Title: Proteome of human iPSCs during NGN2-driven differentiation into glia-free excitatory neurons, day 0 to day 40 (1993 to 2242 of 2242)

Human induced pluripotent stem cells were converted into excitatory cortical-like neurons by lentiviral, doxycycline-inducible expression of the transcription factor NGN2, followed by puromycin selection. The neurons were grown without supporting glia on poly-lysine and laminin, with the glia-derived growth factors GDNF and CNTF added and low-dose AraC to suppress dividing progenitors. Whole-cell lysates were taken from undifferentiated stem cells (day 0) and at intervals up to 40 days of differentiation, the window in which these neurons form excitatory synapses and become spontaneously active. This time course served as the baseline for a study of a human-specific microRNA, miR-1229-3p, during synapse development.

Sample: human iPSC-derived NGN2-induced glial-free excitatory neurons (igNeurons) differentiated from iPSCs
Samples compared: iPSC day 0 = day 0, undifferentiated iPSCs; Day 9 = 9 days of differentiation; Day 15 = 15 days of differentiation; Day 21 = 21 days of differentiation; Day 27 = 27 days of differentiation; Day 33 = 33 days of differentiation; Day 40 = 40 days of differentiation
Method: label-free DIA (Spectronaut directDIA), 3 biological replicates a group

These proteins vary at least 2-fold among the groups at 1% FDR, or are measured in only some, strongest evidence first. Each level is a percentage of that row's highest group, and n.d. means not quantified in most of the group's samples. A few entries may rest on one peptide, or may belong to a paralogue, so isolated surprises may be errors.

gene,accession,protein,iPSC day 0,Day 9,Day 15,Day 21,Day 27,Day 33,Day 40
SRP72,O76094,Signal recognition particle subunit SRP72,100,48,53,49,44,47,51
LACTB,P83111,"Serine beta-lactamase-like protein LACTB, mitochondrial",39,57,77,72,92,85,100
CRK,P46108,Adapter molecule crk,46,84,99,100,97,88,79
VKORC1L1,Q8N0U8,Vitamin K epoxide reductase complex subunit 1-like protein 1,45,94,70,94,82,100,85
INTS3,Q68E01,Integrator complex subunit 3,100,34,34,21,22,28,22
GLB1,P16278,Beta-galactosidase,79,100,66,50,52,60,82
TNPO3,Q9Y5L0,Transportin-3,100,58,45,47,46,48,44
GTPBP1,O00178,GTP-binding protein 1,100,56,63,63,56,45,50
TMEM245,Q9H330,Transmembrane protein 245,42,87,100,98,80,75,64
RFC1,P35251,Replication factor C subunit 1,100,n.d.,n.d.,19,n.d.,n.d.,51
ZNF512,Q96ME7,Zinc finger protein 512,49,100,80,70,48,37,36
AIDA,Q96BJ3,"Axin interactor, dorsalization-associated protein",50,100,91,78,67,68,63
SRP68,Q9UHB9,Signal recognition particle subunit SRP68,100,39,39,41,37,37,41
CDH7,Q9ULB5,Cadherin-7,n.d.,n.d.,37,91,98,100,98
HNRNPA3,P51991,Heterogeneous nuclear ribonucleoprotein A3,66,100,95,69,56,50,39
MAP4K4,O95819,Mitogen-activated protein kinase kinase kinase kinase 4,39,100,93,83,78,52,49
CRKL,P46109,Crk-like protein,100,63,60,57,53,48,44
MORF4L1,Q9UBU8,Mortality factor 4-like protein 1,100,28,38,21,30,34,24
IMPDH1,P20839,Inosine-5'-monophosphate dehydrogenase 1,100,69,64,55,61,51,44
LIPA,P38571,Lysosomal acid lipase/cholesteryl ester hydrolase,77,89,100,96,90,87,40
UBE4B,O95155,Ubiquitin conjugation factor E4 B,100,76,47,26,46,32,26
PPIL4,Q8WUA2,Peptidyl-prolyl cis-trans isomerase-like 4,79,100,69,77,82,19,52
MAP4,P27816,Microtubule-associated protein 4,44,78,100,98,87,83,71
PSME4,Q14997,Proteasome activator complex subunit 4,100,70,59,44,35,47,35
SH3GL1,Q99961,Endophilin-A2,62,91,40,68,96,98,100
CUL1,Q13616,Cullin-1,100,75,60,53,59,53,47
PEA15,Q15121,Astrocytic phosphoprotein PEA-15,29,57,37,51,68,81,100
VAPB,O95292,Vesicle-associated membrane protein-associated protein B/C,36,77,87,100,75,83,83
CTPS1,P17812,CTP synthase 1,81,100,74,72,61,60,47
EVI5L,Q96CN4,EVI5-like protein,n.d.,40,29,77,94,81,100
MRPL50,Q8N5N7,Large ribosomal subunit protein mL50,100,55,36,42,47,53,58
TOP1,P11387,DNA topoisomerase 1,100,78,48,52,56,38,20
PSME2,Q9UL46,Proteasome activator complex subunit 2,100,69,45,59,57,69,67
AKR7A2,O43488,Aflatoxin B1 aldehyde reductase member 2,44,100,86,77,89,79,85
UFC1,Q9Y3C8,Ubiquitin-fold modifier-conjugating enzyme 1,100,60,57,59,57,50,49
ARHGEF9,O43307,Rho guanine nucleotide exchange factor 9,64,35,36,49,67,73,100
PROM1,O43490,Prominin-1,87,100,97,60,31,40,23
CALU,O43852,Calumenin,100,88,47,42,54,36,49
ERI3,O43414,ERI1 exoribonuclease 3,26,53,52,48,79,82,100
PGRMC2,O15173,Membrane-associated progesterone receptor component 2,100,87,43,40,62,50,27
BIRC6,Q9NR09,Dual E2 ubiquitin-conjugating enzyme/E3 ubiquitin-protein ligase BIRC6,100,64,48,46,48,44,50
CMBL,Q96DG6,Carboxymethylenebutenolidase homolog,100,32,n.d.,n.d.,30,n.d.,28
ACAD9,Q9H845,"Complex I assembly factor ACAD9, mitochondrial",45,71,82,74,87,99,100
VPS18,Q9P253,Vacuolar protein sorting-associated protein 18 homolog,42,80,93,100,96,92,84
MCTS1,Q9ULC4,Malignant T-cell-amplified sequence 1,38,83,75,88,90,88,100
UBE2L6,O14933,Ubiquitin/ISG15-conjugating enzyme E2 L6,41,100,66,47,50,52,52
F2R,P25116,Proteinase-activated receptor 1,n.d.,100,77,56,51,40,30
RAB22A,Q9UL26,Ras-related protein Rab-22A,38,71,64,70,86,85,100
WTAP,Q15007,Pre-mRNA-splicing regulator WTAP,82,84,88,100,42,45,35
SCAF4,O95104,SR-related and CTD-associated factor 4,100,57,61,52,38,49,41
SLC25A25,Q6KCM7,Mitochondrial adenyl nucleotide antiporter SLC25A25,n.d.,n.d.,n.d.,28,46,68,100
EPHA4,P54764,Ephrin type-A receptor 4,n.d.,32,70,100,70,58,42
HNRNPH2,P55795,Heterogeneous nuclear ribonucleoprotein H2,35,67,100,71,66,77,61
PNPLA8,Q9NP80,Calcium-independent phospholipase A2-gamma,n.d.,41,67,78,68,100,89
ECI1,P42126,"Enoyl-CoA delta isomerase 1, mitochondrial",71,100,79,60,54,49,53
FABP3,P05413,"Fatty acid-binding protein, heart",62,58,41,32,46,85,100
PPT1,P50897,Palmitoyl-protein thioesterase 1,100,50,54,60,59,54,53
HNRNPH3,P31942,Heterogeneous nuclear ribonucleoprotein H3,64,98,100,80,58,55,48
P2RX3,P56373,P2X purinoceptor 3,n.d.,80,100,88,63,60,50
IGF2BP2,Q9Y6M1,Insulin-like growth factor 2 mRNA-binding protein 2,44,82,100,95,79,73,66
ACADSB,P45954,"Short/branched chain specific acyl-CoA dehydrogenase, mitochondrial",43,34,36,46,67,84,100
KGD4,P82909,Alpha-ketoglutarate dehydrogenase component 4,34,75,70,82,95,90,100
TRIP12,Q14669,E3 ubiquitin-protein ligase TRIP12,100,42,35,33,37,54,35
PNP,P00491,Purine nucleoside phosphorylase,100,68,36,32,43,42,41
NAV2,Q8IVL1,Neuron navigator 2,100,69,39,33,26,n.d.,n.d.
B2M,P61769,Beta-2-microglobulin,32,41,38,60,75,94,100
RPRD2,Q5VT52,Regulation of nuclear pre-mRNA domain-containing protein 2,100,64,87,73,41,36,24
NDUFS6,O75380,"NADH dehydrogenase [ubiquinone] iron-sulfur protein 6, mitochondrial",23,44,77,76,93,100,90
EXOSC3,Q9NQT5,Exosome complex component RRP40,100,36,n.d.,29,40,n.d.,n.d.
NTMT1,Q9BV86,N-terminal Xaa-Pro-Lys N-methyltransferase 1,84,58,44,58,73,81,100
STX8,Q9UNK0,Syntaxin-8,39,83,89,99,100,98,94
ILF2,Q12905,Interleukin enhancer-binding factor 2,82,100,73,58,49,43,44
EEF1E1,O43324,Eukaryotic translation elongation factor 1 epsilon-1,100,62,46,61,70,66,71
COX7A2,P14406,"Cytochrome c oxidase subunit 7A2, mitochondrial",40,58,41,51,61,84,100
PABPN1,Q86U42,Polyadenylate-binding protein 2,100,57,58,44,36,44,54
RBM3,P98179,RNA-binding protein 3,79,100,53,59,47,60,28
HNRNPL,P14866,Heterogeneous nuclear ribonucleoprotein L,77,100,100,75,63,57,46
SEC23IP,Q9Y6Y8,SEC23-interacting protein,100,76,68,61,63,45,45
ARFGEF1,Q9Y6D6,Brefeldin A-inhibited guanine nucleotide-exchange protein 1,100,58,47,47,57,50,53
BZW1,Q7L1Q6,eIF5-mimic protein 2,100,33,42,38,45,73,35
BLVRB,P30043,Flavin reductase (NADPH),100,59,47,49,53,63,83
SQLE,Q14534,Squalene monooxygenase,100,40,41,39,46,38,31
EXOC6B,Q9Y2D4,Exocyst complex component 6B,47,63,81,87,85,90,100
COA7,Q96BR5,Cytochrome c oxidase assembly factor 7,100,27,49,65,62,72,60
AAMP,Q13685,Angio-associated migratory cell protein,100,42,44,42,42,62,37
NYAP2,Q9P242,Neuronal tyrosine-phosphorylated phosphoinositide-3-kinase adapter 2,n.d.,n.d.,41,64,83,91,100
CNTNAP5,Q8WYK1,Contactin-associated protein-like 5,n.d.,44,85,97,100,87,76
NUDT21,O43809,Cleavage and polyadenylation specificity factor subunit 5,100,76,67,55,53,52,45
GIT1,Q9Y2X7,ARF GTPase-activating protein GIT1,29,53,89,98,100,92,94
TCEAL4,Q96EI5,Transcription elongation factor A protein-like 4,100,37,n.d.,n.d.,29,n.d.,n.d.
PDXDC1,Q6P996,Pyridoxal-dependent decarboxylase domain-containing protein 1,100,51,50,57,59,51,51
CALB1,P05937,Calbindin,41,62,100,68,43,48,38
COASY,Q13057,Bifunctional coenzyme A synthase,100,55,46,45,60,69,97
MARK2,Q7KZI7,Serine/threonine-protein kinase MARK2,60,50,78,74,100,95,94
RHOG,P84095,Rho-related GTP-binding protein RhoG,100,28,n.d.,27,29,n.d.,n.d.
RECQL,P46063,ATP-dependent DNA helicase Q1,83,100,54,38,34,33,41
FAM169A,Q9Y6X4,Soluble lamin-associated protein of 75 kDa,29,51,100,83,91,92,84
TNIK,Q9UKE5,TRAF2 and NCK-interacting protein kinase,40,n.d.,41,85,100,96,85
VAV2,P52735,Guanine nucleotide exchange factor VAV2,45,100,58,51,46,43,42
VPS25,Q9BRG1,Vacuolar protein-sorting-associated protein 25,37,100,84,87,76,100,85
NUDT9,Q9BW91,"ADP-ribose pyrophosphatase, mitochondrial",100,48,61,64,70,77,74
RPAP3,Q9H6T3,RNA polymerase II-associated protein 3,100,50,59,68,96,75,90
PDAP1,Q13442,28 kDa heat- and acid-stable phosphoprotein,100,64,60,50,45,49,47
XRCC1,P18887,DNA repair protein XRCC1,100,58,40,48,39,43,43
RPRD1B,Q9NQG5,Regulation of nuclear pre-mRNA domain-containing protein 1B,95,100,83,88,61,59,50
ME3,Q16798,"NADP-dependent malic enzyme, mitochondrial",n.d.,36,47,47,61,76,100
EHBP1,Q8NDI1,EH domain-binding protein 1,48,64,83,100,92,94,89
LAMP1,P11279,Lysosome-associated membrane glycoprotein 1,36,66,78,100,55,63,51
TRA2B,P62995,Transformer-2 protein homolog beta,72,100,91,84,68,61,46
RPS21,P63220,Small ribosomal subunit protein eS21,100,41,44,41,36,58,36
ACAT2,Q9BWD1,"Acetyl-CoA acetyltransferase, cytosolic",100,53,46,62,56,62,59
AP2S1,P53680,AP-2 complex subunit sigma,42,87,73,97,100,94,98
FUBP3,Q96I24,Far upstream element-binding protein 3,30,28,42,45,100,84,n.d.
POTEI,P0CG38,POTE ankyrin domain family member I,41,87,100,86,62,76,68
BSG,P35613,Basigin,100,56,57,55,48,50,63
GALNT16,Q8N428,Polypeptide N-acetylgalactosaminyltransferase 16,n.d.,100,55,55,51,49,49
ATP5PF,P18859,"ATP synthase peripheral stalk subunit F6, mitochondrial",34,58,35,56,73,94,100
SEMA4D,Q92854,Semaphorin-4D,100,91,94,82,63,57,49
EIF4H,Q15056,Eukaryotic translation initiation factor 4H,100,44,38,44,42,48,42
TXN,P10599,Thioredoxin,48,77,85,84,74,100,90
PHPT1,Q9NRX4,14 kDa phosphohistidine phosphatase,33,96,64,78,100,73,76
COX5A,P20674,"Cytochrome c oxidase subunit 5A, mitochondrial",52,73,40,53,73,88,100
RANGAP1,P46060,Ran GTPase-activating protein 1,100,43,46,57,45,65,29
SMC1A,Q14683,Structural maintenance of chromosomes protein 1A,100,44,44,33,34,34,32
TSN,Q15631,Translin,100,91,44,38,52,54,50
GMPPB,Q9Y5P6,Mannose-1-phosphate guanylyltransferase catalytic subunit beta,100,56,54,48,49,50,54
ZMYND8,Q9ULU4,MYND-type zinc finger-containing chromatin reader ZMYND8,78,100,46,41,41,49,41
TTBK1,Q5TCY1,Tau-tubulin kinase 1,n.d.,40,64,71,97,100,99
ERBB2,P04626,Receptor tyrosine-protein kinase erbB-2,100,49,68,68,63,46,n.d.
COX5B,P10606,"Cytochrome c oxidase subunit 5B, mitochondrial",52,72,48,64,76,100,96
HEATR3,Q7Z4Q2,HEAT repeat-containing protein 3,100,47,32,51,33,44,42
SDK2,Q58EX2,Protein sidekick-2,n.d.,37,48,49,57,65,100
GTF3C1,Q12789,General transcription factor 3C polypeptide 1,100,33,n.d.,n.d.,n.d.,n.d.,n.d.
COX6C,P09669,Cytochrome c oxidase subunit 6C,52,76,48,68,73,96,100
COX6B1,P14854,Cytochrome c oxidase subunit 6B1,67,69,43,54,63,86,100
CD36,P16671,Platelet glycoprotein 4,n.d.,n.d.,44,60,82,100,95
SEH1L,Q96EE3,Nucleoporin SEH1,100,55,36,42,40,43,39
RAB8A,P61006,Ras-related protein Rab-8A,100,62,47,56,49,61,59
RBBP5,Q15291,Retinoblastoma-binding protein 5,100,63,51,29,47,44,37
ZRANB2,O95218,Zinc finger Ran-binding domain-containing protein 2,100,71,61,47,37,46,39
SEC63,Q9UGP8,Translocation protein SEC63 homolog,100,66,66,39,50,65,59
TAF15,Q92804,TATA-binding protein-associated factor 2N,31,100,100,90,68,56,51
ANKS1A,Q92625,Ankyrin repeat and SAM domain-containing protein 1A,48,75,87,88,100,85,76
SEPTIN11,Q9NVA2,Septin-11,49,100,83,80,83,62,68
HNRNPDL,O14979,Heterogeneous nuclear ribonucleoprotein D-like,51,79,100,70,52,50,38
NME2,P22392,Nucleoside diphosphate kinase B,100,45,44,57,67,59,56
PTGES2,Q9H7Z7,Prostaglandin E synthase 2,100,56,41,40,70,73,84
EXOC3,O60645,Exocyst complex component 3,46,69,68,87,100,79,89
MRPL13,Q9BYD1,Large ribosomal subunit protein uL13m,64,48,41,47,83,77,100
ITM2C,Q9NQX7,Integral membrane protein 2C,100,38,47,51,45,57,50
PPP1R10,Q96QC0,Serine/threonine-protein phosphatase 1 regulatory subunit 10,100,65,65,53,36,32,n.d.
CERT1,Q9Y5P4,Ceramide transfer protein,100,46,44,41,60,56,53
AUH,Q13825,"Methylglutaconyl-CoA hydratase, mitochondrial",n.d.,37,36,48,62,78,100
ANAPC1,Q9H1A4,Anaphase-promoting complex subunit 1,100,44,32,34,43,55,34
NEO1,Q92859,Neogenin,34,58,83,100,95,90,87
YME1L1,Q96TA2,ATP-dependent zinc metalloprotease YME1L1,100,41,38,55,55,49,44
CTNNA1,P35221,Catenin alpha-1,100,49,55,61,60,66,68
TXLNA,P40222,Alpha-taxilin,100,62,60,54,64,57,47
MARK3,P27448,MAP/microtubule affinity-regulating kinase 3,48,71,90,98,100,78,94
PDK1,Q15118,"[Pyruvate dehydrogenase (acetyl-transferring)] kinase isozyme 1, mitochondrial",36,100,86,68,69,69,79
PTDSS1,P48651,Phosphatidylserine synthase 1,38,52,74,74,100,88,85
LUC7L2,Q9Y383,Putative RNA-binding protein Luc7-like 2,100,70,91,58,53,47,38
ANXA11,P50995,Annexin A11,100,63,68,56,41,61,94
ENOPH1,Q9UHY7,Enolase-phosphatase E1,66,100,95,53,51,47,56
SLC2A3,P11169,"Solute carrier family 2, facilitated glucose transporter member 3",100,42,55,65,65,80,85
GPC4,O75487,Glypican-4,100,37,33,31,n.d.,n.d.,n.d.
ELAVL3,Q14576,ELAV-like protein 3,n.d.,54,61,64,79,88,100
APIP,Q96GX9,Methylthioribulose-1-phosphate dehydratase,100,53,44,49,56,51,34
VPS50,Q96JG6,Syndetin,100,47,33,49,48,37,32
ARID3A,Q99856,AT-rich interactive domain-containing protein 3A,42,100,n.d.,74,36,n.d.,n.d.
PTPN12,Q05209,Tyrosine-protein phosphatase non-receptor type 12,100,77,70,66,67,50,50
MSI2,Q96DH6,RNA-binding protein Musashi homolog 2,97,100,87,97,52,45,58
SNCB,Q16143,Beta-synuclein,100,47,44,49,42,53,60
SNF8,Q96H20,Vacuolar-sorting protein SNF8,44,97,80,100,94,91,85
HOOK1,Q9UJC3,Protein Hook homolog 1,100,n.d.,39,46,67,89,54
ALK,Q9UM73,ALK tyrosine kinase receptor,n.d.,46,90,100,67,60,37
ACSL1,P33121,Long-chain-fatty-acid--CoA ligase 1,41,53,59,59,73,86,100
DCP1A,Q9NPI6,mRNA-decapping enzyme 1A,41,100,82,72,75,49,47
NBAS,A2RRP1,NBAS subunit of NRZ tethering complex,59,49,52,65,73,87,100
UNC5C,O95185,Netrin receptor UNC5C,n.d.,46,81,100,93,99,99
BCKDHA,P12694,"2-oxoisovalerate dehydrogenase subunit alpha, mitochondrial",47,74,57,72,80,82,100
ABHD6,Q9BV23,Monoacylglycerol lipase ABHD6,n.d.,100,63,52,53,50,48
MTCH1,Q9NZJ7,Mitochondrial carrier homolog 1,42,86,70,77,90,100,91
NGFR,P08138,Tumor necrosis factor receptor superfamily member 16,n.d.,40,65,52,46,69,100
ATP1A2,P50993,Sodium/potassium-transporting ATPase subunit alpha-2,100,48,58,63,56,73,89
DNM2,P50570,Dynamin-2,46,70,80,93,96,100,97
ACOX1,Q15067,Peroxisomal acyl-coenzyme A oxidase 1,49,53,54,79,100,91,100
DAD1,P61803,Dolichyl-diphosphooligosaccharide--protein glycosyltransferase subunit DAD1,100,93,48,64,50,52,49
HNRNPC,P07910,Heterogeneous nuclear ribonucleoproteins C1/C2,75,100,93,66,58,54,44
SLC18A3,Q16572,Vesicular acetylcholine transporter,n.d.,49,81,95,100,89,93
CMIP,Q8IY22,C-Maf-inducing protein,40,89,83,83,100,85,89
HNRNPR,O43390,Heterogeneous nuclear ribonucleoprotein R,81,81,100,73,58,59,38
KNOP1,Q1ED39,Lysine-rich nucleolar protein 1,100,42,n.d.,n.d.,n.d.,n.d.,n.d.
GDAP1L1,Q96MZ0,Ganglioside-induced differentiation-associated protein 1-like 1,100,53,49,52,56,60,63
GRIP1,Q9Y3R0,Glutamate receptor-interacting protein 1,n.d.,57,100,99,84,80,72
LMNB2,Q03252,Lamin-B2,100,60,57,62,67,47,60
NEB,P20929,Nebulin,100,51,53,50,48,45,45
NLGN2,Q8NFZ4,Neuroligin-2,n.d.,50,75,91,99,77,100
RPS6KA1,Q15418,Ribosomal protein S6 kinase alpha-1,100,44,54,n.d.,67,53,72
CNTNAP4,Q9C0A0,Contactin-associated protein-like 4,n.d.,38,88,100,84,69,63
SAMHD1,Q9Y3Z3,Deoxynucleoside triphosphate triphosphohydrolase SAMHD1,100,49,67,73,70,74,68
MAN2B1,O00754,Lysosomal alpha-mannosidase,100,100,71,84,81,49,42
BRSK2,Q8IWQ3,Serine/threonine-protein kinase BRSK2,49,59,80,100,99,94,94
FIS1,Q9Y3D6,Mitochondrial fission 1 protein,47,94,61,69,65,96,100
RAPGEF4,Q8WZA2,Rap guanine nucleotide exchange factor 4,n.d.,49,72,66,74,82,100
MTHFD2,P13995,"Bifunctional methylenetetrahydrofolate dehydrogenase/cyclohydrolase, mitochondrial",100,45,n.d.,n.d.,n.d.,n.d.,n.d.
CNNM2,Q9H8M5,Metal transporter CNNM2,56,45,100,93,79,95,80
NF1,P21359,Neurofibromin,47,66,100,63,63,85,67
ZIC2,O95409,Zinc finger protein ZIC 2,68,38,98,93,100,n.d.,76
PRRT2,Q7Z6L0,Proline-rich transmembrane protein 2,n.d.,44,74,95,76,100,68
MAP2K1,Q02750,Dual specificity mitogen-activated protein kinase kinase 1,66,41,47,56,69,75,100
CYC1,P08574,"Cytochrome c1, heme protein, mitochondrial",45,66,53,66,73,84,100
PC,P11498,"Pyruvate carboxylase, mitochondrial",68,45,44,52,71,87,100
TPRKB,Q9Y3C4,EKC/KEOPS complex subunit TPRKB,100,60,42,54,43,77,64
ERC2,O15083,ERC protein 2,n.d.,46,77,100,74,80,84
TMEM167A,Q8TBQ9,Protein kish-A,44,100,40,90,70,97,50
ABLIM3,O94929,Actin-binding LIM protein 3,n.d.,40,45,74,84,100,95
GPRIN3,Q6ZVF9,G protein-regulated inducer of neurite outgrowth 3,n.d.,100,60,53,53,60,67
LYST,Q99698,Lysosomal-trafficking regulator,n.d.,100,84,77,65,55,44
PSIP1,O75475,PC4 and SFRS1-interacting protein,100,72,91,64,55,49,47
HDAC1,Q13547,Histone deacetylase 1,100,97,65,58,57,42,n.d.
ENY2,Q9NPA8,Transcription and mRNA export factor ENY2,100,72,46,58,48,46,46
XKR4,Q5GH76,XK-related protein 4,n.d.,49,48,70,77,78,100
STMN2,Q93045,Stathmin-2,n.d.,42,62,98,80,100,65
TOX4,O94842,TOX high mobility group box family member 4,100,75,n.d.,n.d.,42,n.d.,n.d.
TNPO2,O14787,Transportin-2,46,58,71,71,80,92,100
FLVCR1,Q9Y5Y0,Choline/ethanolamine transporter FLVCR1,48,74,100,82,71,66,56
TPM3,P06753,Tropomyosin alpha-3 chain,100,88,46,49,58,55,58
GOLM1,Q8NBJ4,Golgi membrane protein 1,100,48,58,66,63,61,55
UBE2E2,Q96LR5,Ubiquitin-conjugating enzyme E2 E2,100,71,67,80,72,48,54
SCLY,Q96I15,Selenocysteine lyase,100,67,51,44,53,44,61
PDCD10,Q9BUL8,Programmed cell death protein 10,100,63,45,44,60,66,54
BDNF,P23560,Neurotrophic factor BDNF precursor form,n.d.,100,68,74,45,66,44
GFRA1,P56159,GDNF family receptor alpha-1,n.d.,100,78,72,46,57,59
MRPS35,P82673,Small ribosomal subunit protein mS35,49,70,53,60,71,82,100
AIMP1,Q12904,Aminoacyl tRNA synthase complex-interacting multifunctional protein 1,100,50,54,68,74,62,68
DOCK3,Q8IZD9,Dedicator of cytokinesis protein 3,n.d.,46,84,91,100,90,91
ZNF326,Q5BKZ1,DBIRD complex subunit ZNF326,35,90,64,85,n.d.,100,n.d.
HECTD1,Q9ULT8,E3 ubiquitin-protein ligase HECTD1,100,51,57,58,60,47,52
SPOCK1,Q08629,Testican-1,n.d.,43,88,100,97,93,81
HDGFL3,Q9Y3E1,Hepatoma-derived growth factor-related protein 3,n.d.,45,100,100,60,63,58
PHYHIPL,Q96FC7,Phytanoyl-CoA hydroxylase-interacting protein-like,n.d.,40,29,90,100,36,38
UBE2T,Q9NPD8,Ubiquitin-conjugating enzyme E2 T,55,100,n.d.,n.d.,n.d.,n.d.,n.d.
SYNJ1,O43426,Synaptojanin-1,n.d.,58,79,65,83,83,100
REEP1,Q9H902,Receptor expression-enhancing protein 1,n.d.,75,80,100,95,92,74
GDPD1,Q8N9F7,Lysophospholipase D GDPD1,n.d.,95,76,86,95,100,97
SYT3,Q9BQG1,Synaptotagmin-3,n.d.,83,85,91,100,89,86
STK26,Q9P289,Serine/threonine-protein kinase 26,100,n.d.,n.d.,n.d.,n.d.,n.d.,n.d.
PLK1,P53350,Serine/threonine-protein kinase PLK1,100,n.d.,n.d.,n.d.,n.d.,n.d.,n.d.
SOX2,P48431,Transcription factor SOX-2,100,n.d.,n.d.,n.d.,n.d.,n.d.,n.d.